Title: Proteomes of FACS-sorted progenitors, neurons and double-positive cells from human telencephalic organoids over time (1 to 235 of 1886)

Telencephalic organoids were grown from an H9 human embryonic stem cell line carrying two reporters: EGFP co-expressed with SOX2 through a self-cleaving P2A peptide marks neural progenitors, and dTomato driven by the human synapsin-1 promoter marks neurons. Cells were dissociated at days 40, 60, 90 and 120 and sorted into EGFP-positive, dTomato-positive and double-positive populations, the last likely including cells in transition from progenitor to neuron.

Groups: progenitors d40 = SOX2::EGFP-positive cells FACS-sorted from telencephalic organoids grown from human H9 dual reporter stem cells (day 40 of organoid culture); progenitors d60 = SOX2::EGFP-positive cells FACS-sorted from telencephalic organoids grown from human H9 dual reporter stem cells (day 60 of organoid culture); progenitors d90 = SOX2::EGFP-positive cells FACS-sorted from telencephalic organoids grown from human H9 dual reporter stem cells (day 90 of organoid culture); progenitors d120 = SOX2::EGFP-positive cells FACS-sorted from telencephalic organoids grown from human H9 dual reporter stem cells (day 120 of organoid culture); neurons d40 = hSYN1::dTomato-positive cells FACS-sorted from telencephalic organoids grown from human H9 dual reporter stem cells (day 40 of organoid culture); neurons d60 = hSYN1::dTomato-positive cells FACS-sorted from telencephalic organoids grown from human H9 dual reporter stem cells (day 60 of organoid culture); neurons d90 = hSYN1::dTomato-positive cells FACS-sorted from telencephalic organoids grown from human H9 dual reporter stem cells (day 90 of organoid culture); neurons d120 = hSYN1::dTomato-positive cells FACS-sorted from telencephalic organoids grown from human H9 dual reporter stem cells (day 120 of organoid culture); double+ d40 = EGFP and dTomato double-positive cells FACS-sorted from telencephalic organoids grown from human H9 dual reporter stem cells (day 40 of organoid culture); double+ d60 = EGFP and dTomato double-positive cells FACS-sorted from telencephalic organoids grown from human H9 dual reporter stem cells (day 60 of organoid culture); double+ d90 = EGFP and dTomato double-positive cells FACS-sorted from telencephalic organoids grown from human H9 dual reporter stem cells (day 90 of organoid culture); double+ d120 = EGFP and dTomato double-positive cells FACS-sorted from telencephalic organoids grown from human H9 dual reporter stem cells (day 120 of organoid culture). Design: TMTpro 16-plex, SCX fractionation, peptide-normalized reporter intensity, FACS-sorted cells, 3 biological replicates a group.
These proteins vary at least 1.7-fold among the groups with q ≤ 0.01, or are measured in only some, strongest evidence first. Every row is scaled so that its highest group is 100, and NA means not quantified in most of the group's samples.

Symbol,Accession,Name,progenitors d40,progenitors d60,progenitors d90,progenitors d120,neurons d40,neurons d60,neurons d90,neurons d120,double+ d40,double+ d60,double+ d90,double+ d120
CAMK2B,Q13554,Calcium/calmodulin-dependent protein kinase type II subunit beta,13,18,17,18,60,62,100,93,29,26,25,25
SATB2,Q9UPW6,DNA-binding protein SATB2,14,15,16,16,18,28,100,49,19,21,21,16
HMGA2,P52926,High mobility group protein HMGI-C,100,56,22,16,68,43,24,16,62,51,21,18
VSTM2L,Q96N03,V-set and transmembrane domain-containing protein 2-like protein,8,8,9,7,39,100,20,15,19,19,10,7
ARPP21,Q9UBL0,cAMP-regulated phosphoprotein 21,12,10,13,12,29,39,100,40,18,21,22,16
GFAP,P14136,Glial fibrillary acidic protein,16,18,38,57,17,16,16,22,18,20,53,100
MAPT,P10636,Microtubule-associated protein tau,19,21,31,29,93,90,92,100,53,45,48,50
PCNA,P12004,Proliferating cell nuclear antigen,100,77,69,67,17,20,19,21,32,37,44,44
TMT1A,Q9H8H3,Thiol S-methyltransferase TMT1A,22,57,71,96,14,21,26,47,22,46,82,100
EGFR,P00533,Epidermal growth factor receptor,15,13,27,95,13,13,13,14,12,14,23,100
HOPX,Q9BPY8,Homeodomain-only protein,18,24,54,37,9,11,11,13,14,21,93,100
BHLHE22,Q8NFJ8,Class E basic helix-loop-helix protein 22,8,9,17,13,11,10,50,100,13,17,22,15
IFI16,Q16666,Gamma-interferon-inducible protein 16,17,37,53,100,15,17,24,42,16,27,43,92
CELF3,Q5SZQ8,CUGBP Elav-like family member 3,15,26,29,26,100,77,66,53,84,60,35,32
IGF2BP1,Q9NZI8,Insulin-like growth factor 2 mRNA-binding protein 1,81,58,40,25,100,57,32,23,87,55,32,22
SNCA,P37840,Alpha-synuclein,23,21,24,19,80,100,62,50,49,39,27,17
VSNL1,P62760,Visinin-like protein 1,12,14,14,15,48,100,52,17,27,22,18,11
SYN3,O14994,Synapsin-3,14,16,16,17,94,100,33,23,36,29,23,19
CYRIA,Q9H0Q0,CYFIP-related Rac1 interactor A,22,27,28,25,40,100,85,32,33,48,35,26
STMN2,Q93045,Stathmin-2,17,27,28,32,78,76,100,83,70,71,48,47
NAPB,Q9H115,Beta-soluble NSF attachment protein,20,30,32,31,100,78,64,65,59,53,43,38
GNG5,P63218,Guanine nucleotide-binding protein G(I)/G(S)/G(O) subunit gamma-5,100,85,74,63,14,20,22,22,39,42,56,52
MCM4,P33991,DNA replication licensing factor MCM4,100,92,79,80,23,22,22,20,38,47,51,50
SULT4A1,Q9BR01,Sulfotransferase 4A1,7,7,12,8,53,100,54,38,48,41,22,13
EFHD1,Q9BUP0,EF-hand domain-containing protein D1,100,47,28,24,16,16,12,12,25,22,24,22
DACT1,Q9NYF0,Dapper homolog 1,12,13,13,16,27,100,39,22,22,22,15,16
PBK,Q96KB5,Lymphokine-activated killer T-cell-originated protein kinase,72,77,89,100,21,21,19,21,30,42,64,63
PCLAF,Q15004,PCNA-associated factor,72,83,87,100,19,16,15,19,31,35,52,56
DACH1,Q9UI36,Dachshund homolog 1,100,99,71,39,29,19,18,23,50,40,34,29
SFXN3,Q9BWM7,Sideroflexin-3,27,25,27,26,50,100,96,70,39,53,40,34
MCM3,P25205,DNA replication licensing factor MCM3,100,93,78,76,24,23,21,22,39,48,50,50
TRIM47,Q96LD4,E3 ubiquitin-protein ligase TRIM47,17,20,30,73,22,22,21,40,21,22,35,100
SYN1,P17600,Synapsin-1,24,27,33,33,86,84,100,94,71,60,55,52
ARG2,P78540,"Arginase-2, mitochondrial",37,24,27,21,63,100,88,63,50,46,35,26
REEP1,Q9H902,Receptor expression-enhancing protein 1,22,32,35,31,100,92,80,69,68,59,41,38
OLIG2,Q13516,Oligodendrocyte transcription factor 2,19,17,21,100,15,15,15,16,16,14,25,90
SNAP91,O60641,Clathrin coat assembly protein AP180,24,31,31,29,87,100,72,59,58,53,43,39
ABHD6,Q9BV23,Monoacylglycerol lipase ABHD6,24,24,29,24,40,100,90,50,35,66,39,27
DHCR24,Q15392,Delta(24)-sterol reductase,100,58,31,20,44,59,30,17,63,51,23,18
AKAP14,Q86UN6,A-kinase anchor protein 14,16,12,13,6,45,100,36,29,61,37,16,8
RCVRN,P35243,Recoverin,6,7,9,12,7,6,7,100,7,7,9,20
ZBTB20,Q9HC78,Zinc finger and BTB domain-containing protein 20,20,33,45,100,24,25,28,66,23,29,47,89
NES,P48681,Nestin,100,70,60,52,22,19,20,21,43,42,58,52
HNMT,P50135,Histamine N-methyltransferase,19,26,34,83,11,14,24,44,16,22,50,100
MCM7,P33993,DNA replication licensing factor MCM7,100,79,72,73,22,21,21,21,35,47,49,46
GAP43,P17677,Neuromodulin,27,25,30,22,98,100,93,92,77,63,43,37
SMC4,Q9NTJ3,Structural maintenance of chromosomes protein 4,83,75,82,100,24,25,26,22,38,43,62,62
SPC25,Q9HBM1,Kinetochore protein Spc25,43,78,72,100,21,18,17,15,31,39,55,60
CARMIL3,Q8ND23,"Capping protein, Arp2/3 and myosin-I linker protein 3",19,22,21,25,51,100,44,31,40,38,25,25
MCM6,Q14566,DNA replication licensing factor MCM6,100,98,81,87,26,25,24,23,41,52,54,49
CAMKV,Q8NCB2,CaM kinase-like vesicle-associated protein,22,21,23,22,50,100,94,56,35,43,34,28
ARRB1,P49407,Beta-arrestin-1,27,26,33,33,88,77,80,100,56,44,44,39
FABP3,P05413,"Fatty acid-binding protein, heart",18,23,16,15,52,100,50,32,38,39,24,19
PHF20L1,A8MW92,PHD finger protein 20-like protein 1,26,36,39,37,45,70,100,95,38,55,47,43
SOX9,P48436,Transcription factor SOX-9,60,78,79,100,20,22,23,24,28,45,60,90
SMC2,O95347,Structural maintenance of chromosomes protein 2,87,76,81,100,26,26,27,25,41,47,59,59
NDC80,O14777,Kinetochore protein NDC80 homolog,100,71,81,86,23,21,22,22,35,39,61,57
ACSL4,O60488,Long-chain-fatty-acid--CoA ligase 4,34,29,32,29,100,91,76,61,66,54,37,31
TMEM35A,Q53FP2,Novel acetylcholine receptor chaperone,22,30,40,40,80,88,90,100,50,54,59,52
LGALS1,P09382,Galectin-1,17,18,38,98,19,19,27,68,18,20,43,100
SRM,P19623,Spermidine synthase,30,31,31,37,29,30,38,100,32,33,35,42
SERPINI1,Q99574,Neuroserpin,26,20,24,23,100,61,89,33,87,47,30,25
MTARC2,Q969Z3,Mitochondrial amidoxime reducing component 2,37,55,64,93,18,17,32,52,25,43,97,100
TBR1,Q16650,T-box brain protein 1,20,26,24,24,80,100,48,58,75,48,27,24
EPB41L1,Q9H4G0,Band 4.1-like protein 1,27,23,28,29,100,60,70,72,52,34,41,45
KLHL29,Q96CT2,Kelch-like protein 29,36,25,29,17,100,66,79,90,64,44,27,20
POLA1,P09884,DNA polymerase alpha catalytic subunit,100,88,87,98,30,29,27,30,44,48,59,65
HELLS,Q9NRZ9,Lymphoid-specific helicase,100,82,79,77,30,25,19,24,37,42,42,41
MCM2,P49736,DNA replication licensing factor MCM2,100,91,80,80,29,26,23,26,40,48,54,53
SH3GL2,Q99962,Endophilin-A1,22,25,30,20,37,100,77,61,32,38,39,25
KIAA0513,O60268,Uncharacterized protein KIAA0513,28,32,31,29,69,92,100,76,52,67,46,39
MCM5,P33992,DNA replication licensing factor MCM5,90,100,81,84,29,26,24,24,42,53,51,52
PGM2L1,Q6PCE3,"Glucose 1,6-bisphosphate synthase",33,29,30,28,100,89,56,43,71,46,35,35
ELAVL3,Q14576,ELAV-like protein 3,26,39,44,47,91,91,100,89,72,66,55,53
GRIA1,P42261,Glutamate receptor 1,18,19,22,17,31,100,50,32,28,43,26,16
CDKN1B,P46527,Cyclin-dependent kinase inhibitor 1B,17,25,34,51,62,50,64,100,51,40,44,63
BCAN,Q96GW7,Brevican core protein,19,25,34,57,26,22,20,25,22,26,46,100
EOMES,O95936,Eomesodermin homolog,32,77,100,88,20,20,18,21,29,35,54,42
SHTN1,A0MZ66,Shootin-1,22,20,30,23,38,73,83,100,28,37,43,37
MAP2,P11137,Microtubule-associated protein 2,25,27,31,38,100,70,56,60,74,42,44,50
GRIA2,P42262,Glutamate receptor 2,23,26,31,37,96,76,81,100,51,52,45,44
BCL11A,Q9H165,BCL11 transcription factor A,34,35,33,24,48,100,78,35,49,78,34,23
TAPBP,O15533,Tapasin,44,66,78,100,25,29,34,41,30,54,85,99
PDLIM5,Q96HC4,PDZ and LIM domain protein 5,100,48,48,33,26,21,21,21,41,35,46,33
GINS3,Q9BRX5,DNA replication complex GINS protein PSF3,100,76,66,63,24,21,21,21,40,47,44,42
SEPTIN10,Q9P0V9,Septin-10,88,68,81,97,33,29,27,35,52,47,67,100
PRIM2,P49643,DNA primase large subunit,92,86,86,100,32,29,26,25,44,48,55,62
BLM,P54132,RecQ-like DNA helicase BLM,100,56,52,61,23,19,20,18,32,35,38,39
KIF4A,O95239,Chromosome-associated kinesin KIF4A,95,81,86,100,30,27,26,25,38,44,55,55
TOP2A,P11388,DNA topoisomerase 2-alpha,77,100,81,82,20,21,19,21,29,47,50,49
ZEB1,P37275,Zinc finger E-box-binding homeobox 1,45,75,62,100,31,25,23,26,35,41,50,76
CHAF1A,Q13111,Chromatin assembly factor 1 subunit A,100,80,69,72,25,25,21,23,35,39,47,46
GPD1,P21695,"Glycerol-3-phosphate dehydrogenase [NAD(+)], cytoplasmic",11,9,14,25,15,21,19,16,13,16,50,100
EEF1A2,Q05639,Elongation factor 1-alpha 2,26,44,50,46,96,100,92,92,59,68,57,56
DBI,P07108,Acyl-CoA-binding protein,25,48,56,80,35,33,33,36,33,41,60,100
CRB2,Q5IJ48,Protein crumbs homolog 2,100,63,35,23,21,19,20,21,31,31,30,25
CELF4,Q9BZC1,CUGBP Elav-like family member 4,14,12,16,14,100,34,25,20,57,20,26,22
FAM13A,O94988,Protein FAM13A,25,33,44,46,23,25,52,100,31,39,46,45
HSPB1,P04792,Heat shock protein beta-1,42,100,83,86,23,25,24,30,30,66,86,80
NECAP1,Q8NC96,Adaptin ear-binding coat-associated protein 1,24,37,36,37,100,96,79,60,55,58,43,44
CPNE6,O95741,Copine-6,8,9,9,10,21,100,24,14,14,24,15,11
POLA2,Q14181,DNA polymerase alpha subunit B,100,80,84,92,28,25,27,28,41,42,64,65
ACTL6B,O94805,Actin-like protein 6B,26,33,39,41,100,78,81,89,69,59,52,53
DHFR,P00374,Dihydrofolate reductase,100,81,83,88,27,26,24,25,38,44,62,61
SCGN,O76038,Secretagogin,10,9,15,20,13,11,11,12,13,12,48,100
DNM1,Q05193,Dynamin-1,29,29,31,29,100,72,72,80,60,45,40,36
CBX2,Q14781,Chromobox protein homolog 2,100,85,75,84,33,28,30,34,54,49,49,56
RRM1,P23921,Ribonucleoside-diphosphate reductase large subunit,100,79,87,98,32,32,31,32,45,51,66,75
CHEK1,O14757,Serine/threonine-protein kinase Chk1,100,82,73,78,29,26,30,28,45,45,57,54
PSAT1,Q9Y617,Phosphoserine aminotransferase,100,56,60,54,26,25,25,29,45,37,60,63
PRDM8,Q9NQV8,PR domain zinc finger protein 8,26,31,27,28,34,100,64,56,45,67,33,26
ZC2HC1A,Q96GY0,Zinc finger C2HC domain-containing protein 1A,27,33,39,47,71,48,59,100,53,44,47,59
ELAPOR1,Q6UXG2,Endosome/lysosome-associated apoptosis and autophagy regulator 1,21,24,36,18,42,65,84,100,35,55,42,23
AIF1L,Q9BQI0,Allograft inflammatory factor 1-like,75,93,100,100,27,24,25,24,45,67,91,66
UHRF1,Q96T88,E3 ubiquitin-protein ligase UHRF1,100,85,72,75,21,23,24,21,35,42,47,43
TMOD2,Q9NZR1,Tropomodulin-2,30,39,44,43,96,100,85,86,69,65,63,72
RCAN1,P53805,Calcipressin-1,21,21,25,25,34,100,61,48,25,31,32,32
INA,Q16352,Alpha-internexin,20,23,25,27,100,45,48,53,82,40,48,40
PHYHIP,Q92561,Phytanoyl-CoA hydroxylase-interacting protein,22,27,26,25,62,100,70,45,46,66,34,24
NOS1AP,O75052,Carboxyl-terminal PDZ ligand of neuronal nitric oxide synthase protein,95,100,88,78,26,22,29,33,42,52,73,67
LMTK3,Q96Q04,Serine/threonine-protein kinase LMTK3,26,30,33,32,100,84,82,78,79,54,46,44
MAGI1,Q96QZ7,"Membrane-associated guanylate kinase, WW and PDZ domain-containing protein 1",71,92,92,100,52,35,36,35,61,54,77,89
ATP6V1G2,O95670,V-type proton ATPase subunit G 2,27,30,40,41,72,90,100,98,53,59,58,54
SH3GL3,Q99963,Endophilin-A3,31,30,34,29,100,72,91,88,62,49,42,35
NCAPD2,Q15021,Condensin complex subunit 1,92,69,81,100,32,30,32,28,47,50,63,63
HDAC1,Q13547,Histone deacetylase 1,100,98,80,67,26,29,25,37,46,52,51,48
GABRA3,P34903,Gamma-aminobutyric acid receptor subunit alpha-3,34,28,31,28,100,55,43,36,64,38,41,36
LIG1,P18858,DNA ligase 1,100,82,85,89,36,33,36,38,45,47,60,61
NCAPG,Q9BPX3,Condensin complex subunit 3,88,73,78,100,29,28,29,27,44,46,61,62
NCAPH,Q15003,Condensin complex subunit 2,86,84,82,100,35,35,32,33,49,52,64,67
CPEB4,Q17RY0,Cytoplasmic polyadenylation element-binding protein 4,26,39,39,39,95,100,66,54,76,57,43,42
NEFM,P07197,Neurofilament medium polypeptide,26,28,28,27,100,45,75,67,60,41,36,45
LGALS3,P17931,Galectin-3,19,23,54,89,23,27,28,39,27,26,59,100
SALL1,Q9NSC2,Sal-like protein 1,72,100,58,59,21,23,22,21,28,47,49,47
NBEA,Q8NFP9,Neurobeachin,30,29,31,30,66,100,67,54,56,47,37,35
ISLR2,Q6UXK2,Immunoglobulin superfamily containing leucine-rich repeat protein 2,30,42,56,47,97,98,98,100,78,84,63,48
EMX2,Q04743,Homeobox protein EMX2,100,83,43,40,46,24,24,30,49,44,36,30
NEDD1,Q8NHV4,Protein NEDD1,100,88,78,80,32,31,29,34,47,51,61,69
PRKCA,P17252,Protein kinase C alpha type,22,39,44,52,35,54,40,34,34,44,65,100
NUF2,Q9BZD4,Kinetochore protein Nuf2,100,84,89,90,29,31,28,29,41,47,68,62
POLD1,P28340,DNA polymerase delta catalytic subunit,100,83,72,70,32,33,32,30,44,48,52,51
CDK1,P06493,Cyclin-dependent kinase 1,100,96,91,99,32,33,33,28,48,53,71,67
CDKN2C,P42773,Cyclin-dependent kinase 4 inhibitor C,34,41,69,100,20,21,26,47,23,32,63,94
CTNNA1,P35221,Catenin alpha-1,98,100,91,86,31,29,36,49,50,62,73,81
AFAP1,Q8N556,Actin filament-associated protein 1,29,42,47,40,66,81,91,100,60,74,68,55
NUSAP1,Q9BXS6,Nucleolar and spindle-associated protein 1,56,97,86,100,24,24,22,25,38,55,59,62
KHDRBS3,O75525,"KH domain-containing, RNA-binding, signal transduction-associated protein 3",27,35,40,39,100,81,75,90,74,45,44,47
CENPT,Q96BT3,Centromere protein T,75,89,78,100,18,23,22,23,35,49,52,66
HAT1,O14929,Histone acetyltransferase type B catalytic subunit,72,88,80,100,34,34,32,30,50,56,64,65
OCIAD2,Q56VL3,OCIA domain-containing protein 2,31,33,31,28,77,100,83,69,67,74,39,29
MAPRE3,Q9UPY8,Microtubule-associated protein RP/EB family member 3,26,30,30,32,100,79,60,67,73,49,42,48
GPX8,Q8TED1,Probable glutathione peroxidase 8,100,48,48,49,20,22,23,48,34,30,44,39
TNIK,Q9UKE5,TRAF2 and NCK-interacting protein kinase,27,31,34,31,64,63,69,100,52,45,41,36
FANCD2,Q9BXW9,Fanconi anemia group D2 protein,90,72,82,100,26,31,27,30,39,46,56,54
ZBTB18,Q99592,Zinc finger and BTB domain-containing protein 18,27,35,44,39,38,80,100,85,40,63,47,34
CPNE4,Q96A23,Copine-4,10,12,15,13,55,19,12,12,100,14,24,21
SP1,P08047,Transcription factor Sp1,72,100,82,87,33,31,25,31,51,54,49,49
NFIC,P08651,Nuclear factor 1 C-type,26,49,92,100,28,34,51,70,30,39,69,98
RCN1,Q15293,Reticulocalbin-1,100,80,66,53,44,33,29,32,60,60,61,50
NASP,P49321,Nuclear autoantigenic sperm protein,100,85,68,67,37,34,35,36,49,50,50,48
POLD3,Q15054,DNA polymerase delta subunit 3,100,100,79,78,32,30,29,32,43,48,51,49
CHAF1B,Q13112,Chromatin assembly factor 1 subunit B,100,80,70,65,24,25,24,25,35,43,52,46
KRT18,P05783,"Keratin, type I cytoskeletal 18",100,20,33,18,16,14,15,25,20,19,19,17
TPX2,Q9ULW0,Targeting protein for Xklp2,94,85,84,100,33,33,28,31,44,57,65,63
SALL3,Q9BXA9,Sal-like protein 3,28,31,55,100,29,26,22,28,37,33,49,88
ARFGEF3,Q5TH69,Brefeldin A-inhibited guanine nucleotide-exchange protein 3,28,23,30,26,54,71,100,51,47,38,40,37
PRKAR2B,P31323,cAMP-dependent protein kinase type II-beta regulatory subunit,29,32,35,33,100,76,64,51,54,43,43,41
CHD7,Q9P2D1,Chromodomain-helicase-DNA-binding protein 7,100,94,79,83,53,36,32,33,77,60,56,66
KIF11,P52732,Kinesin-like protein KIF11,76,73,80,100,32,32,31,29,36,47,73,71
LIMA1,Q9UHB6,LIM domain and actin-binding protein 1,34,50,58,86,29,34,30,38,35,44,68,100
SLC1A3,P43003,Excitatory amino acid transporter 1,42,79,78,66,26,23,21,26,34,58,84,100
WDR47,O94967,WD repeat-containing protein 47,36,45,54,62,71,87,96,100,64,69,70,73
STXBP1,P61764,Syntaxin-binding protein 1,35,43,49,43,91,95,84,100,77,71,61,60
MKI67,P46013,Proliferation marker protein Ki-67,87,100,96,99,26,29,26,27,35,50,63,59
SEPTIN5,Q99719,Septin-5,31,42,52,60,95,100,85,98,75,71,75,89
TACC3,Q9Y6A5,Transforming acidic coiled-coil-containing protein 3,100,78,83,79,18,25,15,14,30,47,65,58
SCAF11,Q99590,Protein SCAF11,100,82,75,65,37,33,36,37,48,50,52,52
CAMK2A,Q9UQM7,Calcium/calmodulin-dependent protein kinase type II subunit alpha,41,20,21,13,100,52,34,29,62,29,33,27
FANCI,Q9NVI1,Fanconi anemia group I protein,99,82,95,100,35,33,33,32,46,47,62,62
STX7,O15400,Syntaxin-7,36,39,42,41,82,87,100,95,64,69,66,69
NFIX,Q14938,Nuclear factor 1 X-type,30,41,64,100,27,67,82,85,29,46,64,95
FLNA,P21333,Filamin-A,90,91,91,100,37,33,38,44,55,61,91,86
SEZ6,Q53EL9,Seizure protein 6 homolog,19,34,39,41,42,100,65,59,41,86,50,34
CASP7,P55210,Caspase-7,100,51,59,51,20,21,23,23,33,35,48,43
HK1,P19367,Hexokinase-1,38,40,45,39,62,65,87,100,50,49,54,48
ACBD7,Q8N6N7,Acyl-CoA-binding domain-containing protein 7,77,97,100,88,35,30,30,29,53,58,81,72
AURKB,Q96GD4,Aurora kinase B,100,65,77,78,28,27,22,28,41,49,61,55
GDI1,P31150,Rab GDP dissociation inhibitor alpha,35,44,53,61,86,83,80,100,69,68,72,77
NEUROD2,Q15784,Neurogenic differentiation factor 2,29,33,38,32,40,65,100,90,41,65,49,37
SEPTIN2,Q15019,Septin-2,73,75,90,91,46,40,38,46,63,62,90,100
LIN28A,Q9H9Z2,Protein lin-28 homolog A,34,20,20,18,100,18,20,20,38,18,22,18
ZC3HAV1,Q7Z2W4,Zinc finger CCCH-type antiviral protein 1,51,75,82,100,30,32,53,65,34,50,81,92
PEG3,Q9GZU2,Paternally-expressed gene 3 protein,52,37,28,25,100,37,26,24,58,30,26,23
KIAA1217,Q5T5P2,Sickle tail protein homolog,72,100,52,40,38,32,25,30,35,51,39,33
ADAM9,Q13443,Disintegrin and metalloproteinase domain-containing protein 9,84,94,82,82,27,26,26,38,41,64,85,100
COA7,Q96BR5,Cytochrome c oxidase assembly factor 7,36,47,28,28,76,100,65,54,60,56,34,33
MAP3K20,Q9NYL2,Mitogen-activated protein kinase kinase kinase 20,48,57,76,100,22,20,36,55,29,40,60,75
CYGB,Q8WWM9,Cytoglobin,44,30,31,21,100,23,32,53,51,25,28,22
LHX2,P50458,LIM/homeobox protein Lhx2,100,66,53,33,33,19,31,30,38,37,37,29
CCNA2,P20248,Cyclin-A2,100,75,84,80,25,25,24,22,36,52,64,62
RAB3A,P20336,Ras-related protein Rab-3A,21,36,38,37,100,77,73,96,92,75,46,51
MAD2L1,Q13257,Mitotic spindle assembly checkpoint protein MAD2A,100,86,84,87,30,33,31,30,43,42,60,63
TJP1,Q07157,Tight junction protein 1,100,92,76,78,40,35,35,40,53,54,63,73
IGF2BP3,O00425,Insulin-like growth factor 2 mRNA-binding protein 3,84,74,56,45,100,61,45,35,93,65,52,47
FABP7,O15540,"Fatty acid-binding protein, brain",32,82,89,95,28,38,88,92,31,74,100,98
CEND1,Q8N111,Cell cycle exit and neuronal differentiation protein 1,39,48,52,50,85,95,100,99,64,69,69,64
CAMK4,Q16566,Calcium/calmodulin-dependent protein kinase type IV,36,37,38,34,51,100,91,53,50,54,45,39
GINS4,Q9BRT9,DNA replication complex GINS protein SLD5,100,88,75,67,36,34,29,32,51,57,58,52
MTCL3,Q5TF21,Microtubule cross-linking factor 3,37,51,52,57,100,97,94,95,87,82,73,69
CORO2B,Q9UQ03,Coronin-2B,32,53,53,52,84,94,100,87,80,96,70,66
POU3F2,P20265,"POU domain, class 3, transcription factor 2",27,45,63,91,36,29,56,100,29,41,61,74
TEAD1,P28347,Transcriptional enhancer factor TEF-1,49,66,76,100,30,27,27,37,42,45,56,71
KIF5C,O60282,Kinesin heavy chain isoform 5C,35,44,47,40,100,83,79,81,98,74,60,55
XPR1,Q9UBH6,Solute carrier family 53 member 1,20,19,20,20,37,100,29,20,30,30,21,20
NAP1L1,P55209,Nucleosome assembly protein 1-like 1,100,88,71,63,48,45,38,40,71,64,55,53
SNX5,Q9Y5X3,Sorting nexin-5,81,100,84,88,34,36,39,42,48,63,76,88
EFHD2,Q96C19,EF-hand domain-containing protein D2,69,66,66,100,47,37,29,35,54,59,58,89
PRIM1,P49642,DNA primase small subunit,100,81,88,99,38,37,33,34,55,54,61,68
UGDH,O60701,UDP-glucose 6-dehydrogenase,100,96,72,74,52,41,42,49,73,65,60,67
PDE1A,P54750,"Dual specificity calcium/calmodulin-dependent 3',5'-cyclic nucleotide phosphodiesterase 1A",28,22,23,21,36,100,50,26,41,41,29,22
QKI,Q96PU8,KH domain-containing RNA-binding protein QKI,79,100,83,99,35,42,33,37,42,57,80,99
RTN1,Q16799,Reticulon-1,31,35,50,58,100,96,88,100,72,57,90,95
STX1B,P61266,Syntaxin-1B,39,42,48,48,91,86,86,100,67,64,63,63
CREB5,Q02930,Cyclic AMP-responsive element-binding protein 5,62,100,56,33,15,17,20,26,23,45,45,30
PDCD4,Q53EL6,Programmed cell death protein 4,100,46,42,34,26,29,25,31,29,36,35,34
ANXA5,P08758,Annexin A5,74,80,89,100,39,37,39,57,56,63,78,97
ZNF521,Q96K83,Zinc finger protein 521,100,58,44,33,67,25,17,20,76,32,36,33
CENPM,Q9NSP4,Centromere protein M,98,100,100,93,32,34,34,37,47,53,77,75
DMRTA2,Q96SC8,Doublesex- and mab-3-related transcription factor A2,100,49,25,24,21,21,15,17,26,24,25,21
PLXNA4,Q9HCM2,Plexin-A4,31,39,43,37,52,41,93,100,58,51,52,45
SPC24,Q8NBT2,Kinetochore protein Spc24,100,72,87,87,32,39,35,29,42,47,75,67
TSPO,P30536,Translocator protein,37,56,51,53,29,65,95,100,32,61,65,60
ENC1,O14682,Ectoderm-neural cortex protein 1,27,33,40,37,33,27,38,100,37,35,44,40
CKMT1A,P12532,"Creatine kinase U-type, mitochondrial",27,29,31,28,85,100,79,78,56,49,37,35
NECAP2,Q9NVZ3,Adaptin ear-binding coat-associated protein 2,94,99,95,98,33,31,34,45,52,62,89,100

Replication and cell-cycle proteins (PCNA, MCM4, PCLAF, PBK) are highest in the SOX2-positive progenitors, while neuronal proteins such as MAPT, STMN2, SYN3, SNCA and SATB2 peak in the synapsin-positive neurons. GFAP and EGFR climb in late progenitor and double-positive fractions, and HOPX rises in both from day 90, consistent with emerging glial and outer radial glia identities. Dissociation and sorting lose much extracellular matrix and some astrocyte proteins, so these fractions under-represent them relative to intact tissue.